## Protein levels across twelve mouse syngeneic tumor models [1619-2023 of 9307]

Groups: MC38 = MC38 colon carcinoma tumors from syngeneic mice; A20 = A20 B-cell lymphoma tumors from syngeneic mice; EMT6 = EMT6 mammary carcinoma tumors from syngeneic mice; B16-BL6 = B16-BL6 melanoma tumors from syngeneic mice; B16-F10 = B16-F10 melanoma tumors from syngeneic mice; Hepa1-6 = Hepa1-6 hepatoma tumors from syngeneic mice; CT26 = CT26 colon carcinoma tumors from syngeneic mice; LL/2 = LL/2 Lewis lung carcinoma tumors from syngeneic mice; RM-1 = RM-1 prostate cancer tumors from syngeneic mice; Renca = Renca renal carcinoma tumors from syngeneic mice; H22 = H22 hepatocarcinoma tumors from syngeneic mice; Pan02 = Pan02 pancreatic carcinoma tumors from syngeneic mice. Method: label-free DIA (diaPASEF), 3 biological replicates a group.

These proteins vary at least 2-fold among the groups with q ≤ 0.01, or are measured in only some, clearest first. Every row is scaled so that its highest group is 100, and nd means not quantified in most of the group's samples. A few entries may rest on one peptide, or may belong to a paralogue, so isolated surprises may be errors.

symbol,MC38,A20,EMT6,B16-BL6,B16-F10,Hepa1-6,CT26,LL/2,RM-1,Renca,H22,Pan02
Cyp4f14,46,11,40,31,52,39,28,63,100,44,24,46
Snx24,100,6,81,48,35,78,54,55,33,69,30,67
Fhod1,42,24,100,21,20,40,33,50,59,74,45,74
Ddhd2,97,45,66,64,50,29,62,58,19,100,53,49
Plekha1,100,36,47,28,28,92,32,37,45,11,25,42
Tap2,73,100,83,8,10,28,87,54,58,59,19,39
Mnd1,35,14,11,11,8,13,16,24,18,21,100,10
Postn,25,6,30,16,30,65,5,17,15,26,63,100
Ubr2,43,16,31,23,26,29,26,31,42,26,100,29
Ctu1,69,13,42,25,32,100,68,32,39,63,74,43
Wdr35,45,nd,61,79,74,13,39,38,41,72,38,100
Slc37a1,nd,13,nd,100,90,8,nd,nd,6,nd,10,nd
Tubb3,100,9,13,60,33,18,22,12,6,13,12,17
Ctsd,100,18,23,45,44,42,17,26,20,29,31,53
Dok3,40,100,77,6,5,15,29,24,15,35,46,58
Mat2b,15,45,34,38,24,100,46,60,58,38,61,53
Cnn2,27,19,100,23,15,45,23,21,37,19,24,65
Pus7,53,83,100,22,17,78,49,98,67,25,74,36
Reep6,50,39,nd,32,23,51,nd,100,6,nd,19,5
Tbc1d2b,30,12,24,26,24,100,24,24,15,14,30,60
Bag6,18,37,50,48,48,31,41,29,40,46,100,28
Crmp1,69,15,38,15,50,19,52,100,80,44,25,34
Dhtkd1,29,9,11,35,59,9,100,36,6,6,12,4
Cyb5r3,17,13,35,28,40,17,100,30,56,34,18,48
Rel,25,100,35,18,12,37,28,26,22,41,28,38
Vamp5,11,27,20,100,74,33,20,28,17,26,26,43
Rmdn2,12,16,48,37,52,77,35,35,100,36,25,93
Adgre1,73,6,37,13,10,18,38,62,12,33,28,100
Galnt2,72,15,41,34,54,13,32,30,42,100,26,39
Slc4a4,nd,3,100,45,7,66,12,nd,4,2,3,4
Alg14,32,20,40,88,100,13,52,54,28,27,18,28
Bcar1,35,15,57,30,16,100,35,47,49,48,92,40
Serhl,22,32,44,92,56,20,51,26,25,100,15,37
Mtf2,30,100,20,26,27,19,18,15,29,18,31,17
Acy1,67,44,34,25,13,38,41,100,25,40,42,18
Polrmt,55,77,15,100,78,46,23,46,32,21,61,17
Slfn8,44,5,32,50,21,33,100,38,66,78,60,32
Tmem51,9,11,4,38,100,9,11,10,7,nd,6,5
C1qb,67,24,60,16,10,53,40,42,21,34,36,100
Sbf1,57,78,65,40,54,49,100,67,67,83,20,93
Ptprcap,5,100,6,nd,3,6,6,5,2,1,4,6
Txnrd3,36,16,28,36,32,28,40,23,20,100,59,21
Cdyl,47,61,78,34,40,81,15,16,48,32,100,49
Dip2a,62,15,100,57,42,73,66,47,46,51,76,73
Clcn6,22,44,26,52,100,9,60,44,28,35,21,36
Plpp3,36,16,100,22,37,17,9,7,51,17,13,32
Heg1,9,5,12,6,11,8,5,21,17,100,14,16
Soat1,37,30,58,47,97,12,66,66,88,100,71,70
Sft2d2,13,100,22,48,69,28,33,31,15,33,40,22
Plpp6,45,29,20,57,100,43,18,24,24,30,8,36
Magi3,26,4,46,21,18,56,22,29,44,100,51,69
Lrba,60,42,45,100,55,68,74,73,19,91,17,41
Aplp2,37,15,27,77,80,29,47,71,63,20,100,34
Cd151,79,12,58,59,74,94,87,40,55,77,100,96
Atp6v0a1,26,15,12,62,100,13,13,19,12,45,18,15
Aars1,64,41,52,35,29,19,52,18,29,100,29,26
Obsl1,79,13,9,100,56,9,75,46,78,16,14,67
Psmc3ip,44,29,18,23,16,17,23,30,22,21,100,12
Grn,31,9,27,23,18,18,13,29,33,100,25,35
Sdf2,100,22,64,78,71,43,57,13,54,67,36,57
Pik3ap1,30,100,30,6,4,46,21,20,14,16,18,32
Pgm2l1,54,32,37,20,12,100,32,38,36,40,33,68
Dennd11,44,51,22,82,48,100,14,27,10,30,14,14
Itprid2,47,49,44,17,19,100,65,44,88,31,48,41
Lox,9,6,100,10,13,14,11,5,9,91,64,74
Bpnt2,25,14,19,53,100,20,14,11,22,18,16,17
Zbp1,46,16,51,11,5,96,71,22,87,36,72,100
Rilpl1,44,12,68,83,53,36,34,39,73,16,100,94
Efcab7,54,15,85,100,68,55,91,71,48,82,31,8
Rrm2,98,54,20,47,37,11,40,44,34,46,100,20
P01756,22,4,32,26,18,34,21,29,22,21,98,100
Phlda1,nd,nd,16,27,22,100,10,nd,7,5,15,30
Tnfaip2,50,19,77,21,13,19,100,76,37,44,51,59
Swap70,25,100,23,21,15,15,18,16,18,18,20,25
Gem,53,29,67,nd,12,21,nd,18,35,100,5,97
Pstpip2,100,19,78,10,9,42,30,59,26,64,86,81
Rap1gap2,15,57,35,11,7,100,15,12,15,21,26,40
Nudt16l1,43,44,21,93,100,18,16,22,24,45,17,24
Smtn,34,10,51,44,33,39,34,36,100,41,95,55
Eno3,7,6,51,12,5,57,36,28,12,21,18,100
Gnl3l,74,100,32,32,30,36,50,49,40,17,85,28
Basp1,16,23,100,5,10,9,22,9,100,19,81,60
Pitpnm1,21,18,52,24,20,61,61,100,46,47,48,70
Rbm43,45,84,54,17,11,21,23,37,33,100,31,17
Adap2,74,34,43,nd,6,45,24,44,8,28,31,100
Pttg1ip,81,11,100,19,20,17,29,18,15,82,75,20
Pnp,58,28,43,17,11,64,36,45,35,42,53,100
Tns1,18,15,27,99,22,68,100,48,32,68,35,69
Slc28a2,76,78,100,12,14,20,62,81,24,31,59,40
Olfm4,2,4,100,nd,4,3,27,4,2,21,30,5
Akap1,41,29,16,76,100,48,30,85,43,55,57,20
Tpx2,24,54,20,31,35,36,45,36,48,40,100,9
Ubap2l,12,25,28,56,51,57,32,22,100,41,49,16
Ifit1,65,6,77,26,14,16,51,19,100,21,44,76
Dgke,38,30,21,86,100,25,32,51,39,15,23,32
Cfi,12,10,60,37,15,45,26,9,24,29,100,43
Man2a2,19,62,29,32,51,26,38,12,33,100,19,36
Tmem63b,51,15,54,100,83,51,27,48,47,44,59,50
Hook2,38,19,33,26,33,100,29,27,16,32,59,30
Hspg2,91,24,80,69,74,86,30,70,84,14,35,100
Ntpcr,89,33,44,55,68,65,65,100,35,47,15,60
P01915,nd,100,4,nd,nd,nd,3,nd,nd,10,6,nd
Gbp6,51,33,56,11,4,66,44,41,25,17,39,100
Tgm2,64,31,93,9,14,66,66,35,22,90,32,100
F10,10,14,86,59,46,30,38,9,27,23,100,21
Gpx4,38,34,42,48,23,27,24,33,21,100,36,27
Tlcd4,1,nd,nd,37,100,5,nd,3,nd,4,nd,2
Mindy2,25,18,20,100,82,28,18,30,20,25,20,30
Atp2b4,22,9,66,20,25,10,9,11,7,12,14,100
Mrpl34,6,9,7,68,100,92,3,7,5,31,52,2
Orc2,30,100,22,23,36,23,28,33,15,29,44,10
Limd2,41,17,48,13,12,23,20,29,100,26,33,70
Tlr2,61,17,61,11,13,13,36,44,15,60,46,100
Ssr4,73,51,86,71,85,49,100,82,67,14,52,70
Fam89a,2,nd,18,11,5,100,5,12,7,9,3,2
Sncg,4,20,11,7,6,17,56,100,15,14,81,22
Slit2,21,13,26,14,11,9,100,10,16,21,15,73
Hmgcr,22,24,21,78,100,23,24,22,21,23,29,13
Brcc3dc,9,13,20,14,12,100,61,24,20,51,99,21
Znf428,47,78,34,71,100,32,45,48,61,7,54,63
Tnfaip8,56,100,73,32,15,89,54,57,48,43,61,85
Mpv17,19,11,31,100,87,19,34,20,26,54,13,36
Rps19bp1,52,86,27,43,55,20,26,58,100,47,60,7
Rabgap1l,37,65,59,20,17,43,62,43,37,23,68,100
Smim8,45,54,13,96,100,15,20,38,30,31,13,26
Ripor1,51,23,92,23,19,55,63,41,100,82,50,59
Pkp3,4,nd,8,nd,nd,100,nd,7,nd,4,8,3
Scarb1,23,12,36,100,92,12,24,27,38,17,93,16
Ptpn14,44,11,52,100,100,27,52,72,75,57,23,66
Mcu,70,15,58,18,19,81,100,60,50,86,33,43
Map1s,64,80,100,26,21,93,50,65,61,40,77,81
Trpm4,77,11,52,19,16,16,100,27,33,76,48,49
Lsr,1,nd,6,5,nd,100,5,5,6,2,2,<1
Ogn,5,5,100,6,10,6,7,6,3,6,11,14
Mov10,44,16,100,28,24,51,26,59,78,35,38,40
Ctsk,8,5,100,14,8,8,14,3,23,34,39,31
Pacs2,25,17,41,62,36,51,30,47,21,100,28,100
Cnnm3,24,21,26,78,100,30,49,58,21,66,19,45
Pmm1,45,14,17,22,10,18,44,33,25,100,43,40
Rab3d,36,14,100,62,69,38,60,50,31,65,53,54
Large1,96,nd,100,95,99,8,49,46,45,89,29,21
Card19,34,14,63,85,78,56,100,83,39,44,46,72
Ccdc90b,74,12,62,98,100,34,48,61,50,25,75,62
Tmem138,30,7,32,60,64,8,100,32,24,17,33,29
Fmn1,19,13,100,25,40,31,37,16,17,56,18,91
Mapk1,66,52,49,46,29,49,35,56,46,100,17,54
Banf1,51,9,35,35,26,67,50,24,25,30,100,49
Cpxm1,5,9,38,5,4,10,5,3,10,4,100,48
Lbr,24,100,20,22,34,28,37,53,28,17,34,20
Rptor,98,20,77,100,85,89,79,92,76,93,89,80
Mtrf1l,54,50,28,59,63,44,59,56,64,100,14,37
Rab13,51,14,64,57,78,28,68,55,98,100,44,90
Apoa4,10,13,53,40,20,28,24,8,13,42,100,25
Nadsyn1,26,30,15,63,30,69,23,10,12,92,100,32
Cdc42ep4,51,8,41,38,47,81,50,58,83,56,100,41
Grb10,8,7,13,10,12,16,6,9,100,11,18,16
Hpcal1,38,16,43,18,20,24,49,44,49,44,54,100
Grb7,nd,1,nd,nd,nd,100,8,nd,6,14,nd,3
Galns,25,14,43,20,20,63,32,31,47,100,58,34
Cspg4,10,6,13,14,15,100,7,19,10,16,20,19
Tnpo2,18,45,77,51,49,100,71,43,60,90,87,50
Lpar1,17,15,42,nd,6,5,100,54,10,6,16,15
Agt,14,11,39,50,26,48,22,10,20,66,100,43
Wdr70,63,34,35,23,17,35,26,33,39,69,100,29
Dysf,11,17,60,12,18,13,21,18,50,100,16,22
Cd22,13,100,7,7,6,7,5,13,8,10,6,13
Mthfd2l,67,nd,92,nd,7,44,100,97,80,24,14,50
Slc26a2,15,18,41,29,17,100,11,17,14,10,18,19
Ush1c,51,48,95,43,25,68,19,59,48,72,80,100
Cd2ap,17,23,17,26,16,100,13,15,23,39,23,19
Tusc3,50,13,23,12,14,25,33,13,25,100,13,43
Cd180,75,100,41,14,12,19,41,51,12,29,34,58
Slc9a9,67,7,21,33,46,16,21,100,16,22,24,61
Rab32,100,18,56,96,89,16,16,31,17,27,22,56
Syk,36,100,87,11,14,54,30,56,26,42,64,43
Fth1,28,9,100,13,13,44,32,34,20,77,45,44
Gipc2,nd,nd,nd,nd,nd,100,nd,<1,nd,4,8,3
Col15a1,12,26,12,38,49,100,9,8,12,13,26,15
Slc23a2,41,21,43,36,39,10,84,35,17,100,62,19
Acad10,28,84,26,50,46,19,88,20,22,100,20,22
Aldh18a1,76,50,44,56,48,15,100,38,33,74,23,32
Ppp1r18,44,15,100,14,18,54,66,73,100,36,55,46
Gypa,4,5,18,22,100,<1,12,11,10,6,3,3
Otulinl,85,29,80,14,11,24,36,74,24,43,23,100
Tap1,76,100,86,8,9,31,88,60,67,62,19,41
Scrn3,22,15,24,50,32,92,29,19,29,100,38,39
Ivns1abp,30,100,37,78,31,43,16,28,18,55,14,44
Mpc1,20,34,32,100,89,25,34,52,15,100,52,34
Gltp,67,52,28,39,11,54,45,71,20,100,51,99
Cox11,43,46,32,99,100,36,15,34,32,24,28,24
Qsox1,20,10,86,34,17,42,31,16,39,36,100,67
Msh2,57,100,23,24,28,39,43,68,54,49,52,21
Pnkd,43,71,13,64,100,20,14,40,16,12,21,36
Slc38a2,18,23,20,18,15,11,19,10,17,25,100,8
Slc12a4,47,14,59,50,53,18,100,38,57,50,49,59
Ace,5,5,15,5,5,8,5,4,9,6,20,100
Fdps,18,24,35,48,28,32,34,38,30,100,46,12
P06330,31,5,24,25,28,36,11,29,20,15,52,100
Acsf2,41,100,41,58,78,42,30,17,78,72,13,40
Tspan9,37,13,59,100,59,64,54,27,39,38,21,43
Lkaaear1,30,2,12,21,15,2,16,1,4,100,5,7
Ap1g2,24,66,22,38,36,34,14,29,21,42,100,28
Ermp1,37,43,79,29,27,40,32,100,47,20,16,24
Prrx1,nd,nd,20,2,nd,5,100,29,21,4,5,2
Tmf1,29,22,32,54,100,30,24,18,26,23,24,25
Wdr83os,10,18,5,53,100,25,nd,nd,34,16,13,6
P01662,3,2,22,3,3,13,10,8,3,11,100,20
Fgr,47,56,100,8,14,45,33,53,46,56,91,65
C5ar1,85,8,100,18,17,12,65,98,21,41,48,79
Eppk1,12,50,100,11,10,97,29,61,11,80,75,49
Rasa3,24,29,75,88,100,17,25,26,26,19,25,42
Tmem41b,44,27,18,65,100,20,24,17,21,23,18,15
Ralgps2,nd,28,6,8,nd,100,5,7,18,3,7,28
Tulp3,23,17,50,100,95,18,39,26,40,24,21,31
Vasn,65,9,59,16,17,37,57,100,52,34,31,87
Cstf2t,28,36,15,65,78,79,31,13,100,24,18,38
Gnptab,38,32,26,100,97,16,31,35,17,76,24,29
Pld1,49,15,70,100,95,49,71,44,72,76,37,78
Efhd1,71,36,53,16,7,83,36,67,23,100,60,85
Cars1,65,55,38,27,18,40,73,18,47,100,57,30
Evc2,36,23,36,89,100,18,40,92,37,33,6,29
Serpina1b,13,14,76,43,18,47,31,10,31,31,100,42
Mospd2,100,21,28,22,21,31,27,47,28,78,80,26
Fes,81,25,100,19,14,54,57,61,23,69,58,96
Gpd1l,26,100,37,40,38,60,28,63,14,95,38,43
Ppm1h,32,15,21,100,54,22,20,26,11,41,20,42
Msh6,70,100,26,28,32,40,54,74,59,54,57,21
Myo1f,91,59,100,12,12,51,49,70,24,59,95,97
Ggta1,74,23,45,9,10,14,44,47,64,24,100,31
Pakap,34,25,19,95,100,30,37,26,57,77,30,22
Hagh,34,26,23,20,19,50,51,74,64,93,100,32
Gzmg,4,4,9,2,2,2,100,2,20,2,5,7
Arl4c,48,6,100,11,12,65,43,44,11,57,7,84
Lpcat2,65,16,40,38,100,18,21,47,11,23,14,74
Pou2f1,17,83,25,24,15,100,33,41,52,28,41,31
Pdzd8,33,39,99,79,84,28,100,72,49,29,17,60
Dcakd,85,41,28,58,100,31,26,28,74,27,15,59
Gpld1,34,11,55,78,54,51,25,16,24,24,100,47
Rab33b,44,17,34,78,100,26,30,46,28,51,24,33
Fyn,79,100,61,39,60,27,31,30,32,16,21,47
Rngtt,53,100,27,33,33,63,39,45,39,16,44,32
Fam234a,30,16,36,47,61,14,43,43,16,100,27,43
Gng2,45,48,100,21,22,23,29,58,14,22,19,51
Pcm1,32,22,53,97,100,20,41,24,40,30,22,21
Cldn4,nd,nd,nd,nd,7,100,nd,nd,nd,27,<1,nd
Gfpt1,34,27,53,100,52,77,22,20,36,53,33,35
Mavs,14,36,31,56,81,94,57,38,93,100,67,21
Ube2l6,62,11,32,36,35,54,48,48,92,8,100,83
Akr1c18,<1,2,2,2,<1,5,3,2,<1,100,2,3
C8g,11,12,71,44,24,37,22,10,30,17,100,39
Slc66a3,32,21,24,8,11,30,63,100,22,42,16,37
Pik3cg,64,51,58,15,11,51,44,61,26,53,50,100
Emg1,47,100,27,37,41,36,40,34,44,21,56,15
Taok3,41,41,35,18,17,100,37,34,35,35,31,58
Arhgap27,27,84,50,27,23,100,20,19,32,94,23,68
Mtch2,44,42,35,32,51,36,50,48,57,100,13,32
Slc43a2,52,48,33,28,33,16,26,52,12,100,34,62
Clstn1,71,28,33,100,87,14,79,94,61,21,28,74
Lcat,8,10,93,36,18,29,31,7,15,25,100,22
Dpy19l3,34,69,59,35,63,10,12,21,100,nd,33,48
Gns,42,20,30,100,80,34,28,26,33,43,34,36
Tex264,24,17,32,78,100,13,43,46,31,36,26,26
Shmt2,85,100,37,57,53,33,88,41,40,95,35,18
Rnpep,58,70,60,26,16,100,37,74,35,55,31,99
Luc7l,100,44,24,22,27,45,36,70,40,27,58,28
Tcaf2,8,11,23,100,45,18,12,39,13,13,23,43
Arxes1/Arxes2,100,4,6,3,7,<1,nd,2,2,4,5,11
Scarb2,72,28,25,100,58,20,37,41,16,41,14,88
Apod,18,9,76,50,34,28,37,15,20,59,100,31
Orc5,42,100,30,27,45,27,38,45,20,33,41,13
Slc16a13,13,12,nd,75,100,13,70,7,10,32,38,38
Map1a,48,11,100,45,14,17,70,25,67,29,43,43
Frmd6,56,12,60,20,15,23,46,100,51,62,48,66
Bnip3,39,13,25,90,100,28,32,11,24,66,14,15
Cox7a2l,40,39,17,55,87,76,26,30,27,27,100,23
Lrrk2,29,14,51,22,17,14,67,45,100,13,16,41
Clip2,41,19,100,65,32,94,77,40,98,31,57,74
Dck,56,100,35,32,11,31,58,41,30,44,46,23
Dpp3,43,52,48,28,16,100,37,49,50,47,68,68
Akap13,60,40,49,26,20,100,38,28,51,58,38,54
Vim,70,15,93,50,64,19,100,73,87,45,27,70
Rybp,9,12,12,30,19,30,22,14,21,11,100,9
Erlin1,76,53,47,16,36,14,100,78,35,59,26,35
Fam111a,90,91,17,16,17,23,46,100,57,23,85,11
Sgo1,34,100,9,18,27,19,54,61,26,18,80,12
Pi4k2b,37,17,62,77,100,32,43,64,78,40,33,26
Prps2,51,56,32,26,16,32,43,45,25,99,100,41
Gar1,58,100,36,28,36,49,60,63,53,14,33,26
Vav2,43,74,33,18,14,37,27,32,25,100,35,98
Plbd2,45,20,44,100,87,42,24,24,32,33,45,62
Phf19,100,65,17,13,19,nd,71,37,21,10,13,24
Cd38,49,32,27,19,30,33,30,80,100,13,17,36
Snx2,63,29,56,42,20,77,64,92,55,100,74,63
Tnfrsf10b,22,14,31,23,38,27,32,25,92,21,100,21
Terf2,31,100,24,15,21,28,27,39,25,24,27,28
Tmem176b,29,12,23,66,78,72,100,78,32,45,13,90
Col1a2,9,7,100,13,13,27,17,6,10,12,35,41
Riox1,45,60,44,52,93,54,34,59,100,14,53,71
Gpc4,34,9,67,21,30,100,11,15,12,18,24,41
Rapgef2,39,18,47,84,100,34,55,53,83,35,43,48
Esf1,31,100,26,31,37,32,45,52,60,21,69,13
Tmem245,60,24,18,91,100,33,50,31,22,25,17,21
Cygb,12,11,21,12,10,100,6,8,10,18,49,47
Rif1,34,100,27,41,67,42,34,30,33,43,50,12
Ghr,5,nd,30,25,13,nd,100,6,17,4,16,3
RO60,100,22,48,50,39,47,71,92,34,73,29,60
Sil1,58,28,45,94,100,52,84,43,50,84,14,38
F12,11,9,49,58,24,67,17,11,31,24,100,63
Abcd3,28,23,34,62,100,30,36,40,28,25,16,22
Plxnc1,15,17,21,100,83,11,11,11,13,13,15,21
Ptprs,16,17,28,54,100,15,38,42,57,33,16,60
Papss2,53,31,100,43,16,46,14,20,12,62,56,45
Stxbp2,26,81,96,58,50,79,22,30,39,100,30,57
Mis18a,56,100,10,17,20,23,31,34,22,25,49,13
Apom,17,14,100,95,87,39,30,19,29,23,96,34
Cyth3,43,12,34,26,21,70,100,54,72,24,55,65
Septin4,14,11,40,16,13,45,14,20,19,100,12,24
Agk,54,34,22,90,100,18,26,76,37,32,45,18
Ccdc59,31,75,35,50,42,28,14,51,100,41,94,8
Col5a2,100,10,28,13,13,39,7,19,13,12,59,39
Msn,47,44,92,43,24,73,17,66,62,68,82,100
Orc1,47,100,36,29,52,27,26,45,25,27,60,13
Uevld,89,18,53,42,37,100,79,38,60,81,56,63
Npm3,57,100,87,51,47,47,85,91,68,17,87,41
Gimap1,13,100,15,4,9,9,11,12,8,7,11,10
Sgms1,52,13,48,27,28,90,92,31,19,59,52,100
Mmp12,11,21,22,10,7,76,18,11,6,28,100,5
Gnptg,40,23,22,93,100,15,23,24,18,59,22,24
Vwa8,48,32,29,75,92,30,73,48,37,100,18,81
Fcgrt,48,10,65,34,31,42,59,100,41,54,40,86
Mccc1,27,86,51,58,100,85,56,21,49,88,15,70
Pla2r1,34,12,100,13,12,39,21,20,13,38,25,24
Pusl1,60,17,15,23,35,29,24,100,27,20,19,28
Timeless,54,100,20,51,35,23,39,66,31,32,68,17
Nthl1,87,58,66,13,13,55,39,29,100,72,62,49
Piezo1,42,19,43,64,100,32,46,55,43,19,15,31
Riok2,79,62,80,35,44,66,45,34,65,38,100,21
Q8VE95,34,42,20,32,35,38,54,22,27,100,14,35
Fermt1,36,8,60,100,47,65,37,22,58,88,13,82
Ifrd1,73,69,43,28,24,18,100,51,39,38,24,31
Numbl,100,16,81,36,24,73,50,48,54,51,45,89
Me2,61,100,63,50,52,16,66,60,58,70,49,33
Plac8,35,13,62,10,11,41,100,10,19,32,73,86
Otud7a,36,15,50,27,21,50,86,64,100,44,62,48
Mef2a,27,100,24,15,18,21,31,19,24,14,15,24
Dsp,11,13,25,16,13,89,11,7,10,16,100,14
Vamp8,25,16,31,92,100,46,28,39,20,37,40,25
Bin1,59,40,100,35,16,40,56,89,72,96,42,96
Tmem106b,19,22,43,82,100,17,26,29,22,54,31,36
Kctd15,43,31,45,98,90,11,10,16,28,69,19,100
Lpcat4,68,100,76,13,45,49,39,52,81,34,17,75
Ddx47,61,100,25,37,36,50,39,66,54,22,50,16
Mmp8,8,4,100,4,7,8,24,13,8,34,56,34
Il13ra1,6,nd,37,19,9,14,16,50,95,16,9,100
Gas6,18,7,25,17,11,84,11,26,9,100,19,43
Mocos,26,15,70,11,12,38,18,21,14,100,83,20
Tmem17,7,48,13,81,100,nd,12,11,10,8,nd,16
Pttg1,22,45,14,23,21,63,33,47,20,46,100,10
Elmo3,nd,nd,9,nd,nd,100,nd,nd,6,16,5,9
Pard6b,11,36,8,11,17,100,10,18,11,56,53,nd
Hsd3b7,100,7,49,8,14,34,88,25,24,19,26,66
Ephx2,4,13,100,2,3,11,2,4,4,9,6,6
Serpine2,10,12,16,22,18,100,12,10,29,23,13,18
Gys1,44,18,75,83,51,33,28,24,29,100,34,55
Wdr76,33,100,19,31,32,16,24,29,19,34,35,14
Pid1,75,7,69,14,12,71,95,100,13,50,39,100
Kng1,11,8,55,34,13,42,24,9,28,31,100,37
Mob3a,58,54,95,18,12,97,53,36,100,65,88,98
Ezh2,46,100,24,40,39,22,37,28,31,17,33,20
Gtpbp1,21,90,57,44,40,40,63,100,42,68,65,53
Trpv4,7,7,31,23,6,8,9,6,10,100,8,7
Plekhm2,34,15,28,49,43,23,28,26,31,100,29,40
P01671,6,3,23,6,7,13,8,7,5,16,100,19
Rrad,29,11,15,nd,nd,5,5,19,28,100,19,18
Tlcd3a,100,23,30,76,58,59,23,51,22,34,12,37
Slc44a1,39,91,46,82,95,100,82,10,56,77,63,91
Utp25,37,100,26,26,31,62,50,55,42,24,55,16
Usp3,75,35,89,18,30,100,66,76,91,65,90,73
Hmces,22,100,23,17,15,26,24,19,24,14,47,14
Ccdc102a,41,13,100,19,17,26,31,17,43,23,31,74
Emp2,7,3,39,nd,3,51,100,9,15,22,2,42
P01644,22,3,28,16,12,28,14,25,10,12,100,50
Pgm2,47,22,71,39,20,99,66,50,68,32,100,70
Tead4,56,100,18,15,11,31,18,23,27,15,36,16
Pc,12,100,42,59,50,73,50,68,27,76,14,43
Spart,19,19,56,100,49,31,44,50,81,26,47,37
Chi3l1,3,2,100,nd,nd,9,19,8,6,26,25,22
Rcn3,97,13,61,15,23,28,8,27,23,19,89,100
Tmem50b,35,34,20,78,46,28,28,41,10,100,34,36
Fads3,25,12,76,9,12,28,39,33,22,92,22,100
Fxyd5,40,12,55,18,14,28,100,41,39,22,77,33
Aup1,28,17,25,83,100,19,31,43,21,25,30,22
Abt1,35,100,27,25,39,36,38,80,42,16,64,16
Mogs,20,18,25,72,100,20,32,65,34,36,27,22
Serpina1e,15,nd,11,26,10,12,4,4,100,nd,nd,35
Cpne1,55,18,76,35,43,100,69,66,78,32,88,48
Rnf13,42,10,55,82,100,31,36,37,46,74,51,29
Mpp2,55,24,25,100,76,49,21,19,17,32,16,39
Aox1,10,8,67,22,16,31,64,17,24,100,12,65
Trmu,25,60,36,81,97,42,100,58,80,77,19,54
Pomgnt2,17,nd,9,22,38,13,61,100,35,nd,12,19
Znf622,87,66,56,20,20,100,36,24,41,40,60,19
Plod3,66,14,82,48,34,100,56,37,53,45,33,59
Nmt2,63,21,26,34,26,50,100,99,49,72,90,42
Entpd2,9,23,16,11,19,100,5,30,8,12,21,32